## Whole-worm proteome of wild-type and npr-8 mutant Caenorhabditis elegans fed E. coli OP50 or infected with Pseudomonas aeruginosa PA14

Whole adult C. elegans, either wild-type N2 or mutants lacking the neuronal G protein–coupled receptor NPR-8, were kept on the standard laboratory food E. coli OP50 or exposed to the pathogen Pseudomonas aeruginosa PA14. NPR-8 is a neuropeptide receptor through which the nervous system regulates the worm's response to infection. Its loss has been linked to lower levels of DNA replication and repair proteins and to reduced germline DNA synthesis. Because whole animals were analysed, the proteome mixes somatic tissues with the germline and embryos.

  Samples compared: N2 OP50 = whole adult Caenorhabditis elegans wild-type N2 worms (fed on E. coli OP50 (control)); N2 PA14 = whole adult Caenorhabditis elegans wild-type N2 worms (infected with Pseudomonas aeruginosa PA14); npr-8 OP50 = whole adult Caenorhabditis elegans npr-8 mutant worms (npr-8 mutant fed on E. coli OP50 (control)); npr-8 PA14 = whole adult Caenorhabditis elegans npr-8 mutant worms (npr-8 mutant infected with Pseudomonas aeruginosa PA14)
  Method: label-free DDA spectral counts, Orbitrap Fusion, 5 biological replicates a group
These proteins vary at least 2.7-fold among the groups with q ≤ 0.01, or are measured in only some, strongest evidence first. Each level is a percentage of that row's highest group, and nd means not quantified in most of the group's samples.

  clec-63 C-type LECtin [N2 OP50 = 2, N2 PA14 = 73, npr-8 OP50 = 1, npr-8 PA14 = 100]
  CELE_F45D11.15 B30.2/SPRY domain-containing protein [N2 OP50 = nd, N2 PA14 = 100, npr-8 OP50 = 4, npr-8 PA14 = 93]
  acdh-1 ACDH-1, isoform a [N2 OP50 = 54, N2 PA14 = 5, npr-8 OP50 = 100, npr-8 PA14 = 4]
  asp-1 Aspartic protease 1 [N2 OP50 = 24, N2 PA14 = 71, npr-8 OP50 = 15, npr-8 PA14 = 100]
  mthf-1 Probable methylenetetrahydrofolate reductase (NADPH) [N2 OP50 = 94, N2 PA14 = 4, npr-8 OP50 = 100, npr-8 PA14 = nd]
  CELE_T13F3.6 T20D4.11-like domain-containing protein [N2 OP50 = 99, N2 PA14 = 30, npr-8 OP50 = 100, npr-8 PA14 = 8]
  pud-3 5C820 [N2 OP50 = nd, N2 PA14 = 55, npr-8 OP50 = 6, npr-8 PA14 = 100]
  asp-6 Aspartic protease 6 [N2 OP50 = 27, N2 PA14 = 64, npr-8 OP50 = 18, npr-8 PA14 = 100]
  cth-2 Putative cystathionine gamma-lyase 2 [N2 OP50 = 19, N2 PA14 = 74, npr-8 OP50 = 21, npr-8 PA14 = 100]
  pud-1.2 Up-regulated in Daf-2 domain-containing protein [N2 OP50 = 14, N2 PA14 = 57, npr-8 OP50 = 31, npr-8 PA14 = 100]
  CELE_Y37A1B.5 Y37A1B.5, isoform a [N2 OP50 = 97, N2 PA14 = 27, npr-8 OP50 = 100, npr-8 PA14 = 15]
  vit-1 Vitellogenin-1 [N2 OP50 = 92, N2 PA14 = 7, npr-8 OP50 = 100, npr-8 PA14 = 15]
  lys-4 LYSozyme [N2 OP50 = 100, N2 PA14 = 11, npr-8 OP50 = 94, npr-8 PA14 = nd]
  dhgd-1 D-2-hydroxyglutarate dehydrogenase, mitochondrial [N2 OP50 = 100, N2 PA14 = 35, npr-8 OP50 = 93, npr-8 PA14 = 17]
  gst-20 glutathione transferase [N2 OP50 = 17, N2 PA14 = 100, npr-8 OP50 = 12, npr-8 PA14 = 85]
  crn-2 Deoxyribonuclease TATDN1 [N2 OP50 = 15, N2 PA14 = 100, npr-8 OP50 = nd, npr-8 PA14 = 72]
  lec-6 Galectin [N2 OP50 = 19, N2 PA14 = 100, npr-8 OP50 = 20, npr-8 PA14 = 71]
  gst-5 Probable glutathione S-transferase 5 [N2 OP50 = 31, N2 PA14 = 83, npr-8 OP50 = 26, npr-8 PA14 = 100]
  adh-1 Alcohol dehydrogenase 1 [N2 OP50 = 100, N2 PA14 = 19, npr-8 OP50 = 81, npr-8 PA14 = 21]
  ech-6 Probable enoyl-CoA hydratase, mitochondrial [N2 OP50 = 100, N2 PA14 = 41, npr-8 OP50 = 94, npr-8 PA14 = 30]
  skr-3 Skp1-related protein [N2 OP50 = 30, N2 PA14 = 100, npr-8 OP50 = 22, npr-8 PA14 = 87]
  hphd-1 Hydroxyacid-oxoacid transhydrogenase, mitochondrial [N2 OP50 = 88, N2 PA14 = 44, npr-8 OP50 = 100, npr-8 PA14 = 32]
  ttr-16 Transthyretin-like protein 16 [N2 OP50 = 23, N2 PA14 = 90, npr-8 OP50 = 17, npr-8 PA14 = 100]
  CELE_F49E2.5 F49E2.5, isoform a [N2 OP50 = 19, N2 PA14 = 55, npr-8 OP50 = 33, npr-8 PA14 = 100]
  CELE_F09F7.4 F09F7.4, isoform a [N2 OP50 = 89, N2 PA14 = 43, npr-8 OP50 = 100, npr-8 PA14 = 36]
  CELE_F53F1.2 NADP-dependent oxidoreductase domain-containing protein [N2 OP50 = 100, N2 PA14 = 48, npr-8 OP50 = 96, npr-8 PA14 = 30]
  vit-3 Vitellogenin-3 [N2 OP50 = 92, N2 PA14 = 29, npr-8 OP50 = 100, npr-8 PA14 = 52]
  eel-1 HECT-type E3 ubiquitin transferase [N2 OP50 = 100, N2 PA14 = 87, npr-8 OP50 = 76, npr-8 PA14 = 33]
  lin-40 LIN-40, isoform a [N2 OP50 = 100, N2 PA14 = 48, npr-8 OP50 = 70, npr-8 PA14 = 18]
  pud-2.1 Up-regulated in Daf-2 domain-containing protein [N2 OP50 = 32, N2 PA14 = 68, npr-8 OP50 = 40, npr-8 PA14 = 100]
  cpi-1 Cystatin cpi-1 [N2 OP50 = 100, N2 PA14 = 42, npr-8 OP50 = 55, npr-8 PA14 = 23]
  msra-1 peptide-methionine (S)-S-oxide reductase [N2 OP50 = 79, N2 PA14 = 37, npr-8 OP50 = 100, npr-8 PA14 = 32]
  dsc-4 Microsomal triglyceride transfer protein homolog [N2 OP50 = 43, N2 PA14 = 81, npr-8 OP50 = 35, npr-8 PA14 = 100]
  CELE_Y25C1A.13 Delta(3,5)-Delta(2,4)-dienoyl-CoA isomerase, mitochondrial [N2 OP50 = 27, N2 PA14 = 68, npr-8 OP50 = 38, npr-8 PA14 = 100]
  lec-2 LEC-2, isoform a [N2 OP50 = 50, N2 PA14 = 100, npr-8 OP50 = 29, npr-8 PA14 = 45]
  idhg-1 Isocitrate dehydrogenase [N2 OP50 = 100, N2 PA14 = 47, npr-8 OP50 = 55, npr-8 PA14 = 25]
  xpo-1 XPO-1, isoform a [N2 OP50 = 100, N2 PA14 = 38, npr-8 OP50 = 50, npr-8 PA14 = 25]
  xpo-2 XPO-2, isoform a [N2 OP50 = 100, N2 PA14 = 72, npr-8 OP50 = 83, npr-8 PA14 = 30]
  spc-1 Spectrin alpha chain [N2 OP50 = 30, N2 PA14 = 100, npr-8 OP50 = 24, npr-8 PA14 = 63]
  CELE_W05H9.1 W05H9.1, isoform a [N2 OP50 = 30, N2 PA14 = 100, npr-8 OP50 = 29, npr-8 PA14 = 64]
  mcm-4 DNA replication licensing factor mcm-4 [N2 OP50 = 100, N2 PA14 = 73, npr-8 OP50 = 81, npr-8 PA14 = 35]
  larp-1 La-related protein 1 [N2 OP50 = 32, N2 PA14 = 51, npr-8 OP50 = 44, npr-8 PA14 = 100]
  pfkb-1.1 PFKB-1.1, isoform b [N2 OP50 = 100, N2 PA14 = 50, npr-8 OP50 = 63, npr-8 PA14 = 35]

Many proteins that peak in the PA14 groups are classic infection-responsive genes in the worm, including C-type lectins, aspartic proteases, glutathione S-transferases, a galectin and transthyretin-like protein TTR-16. Vitellogenins and several metabolic enzymes such as ACDH-1 and MTHF-1 are instead highest on OP50. The E3 ligase EEL-1 and the replication licensing factor MCM-4 are lowest in infected npr-8 mutants.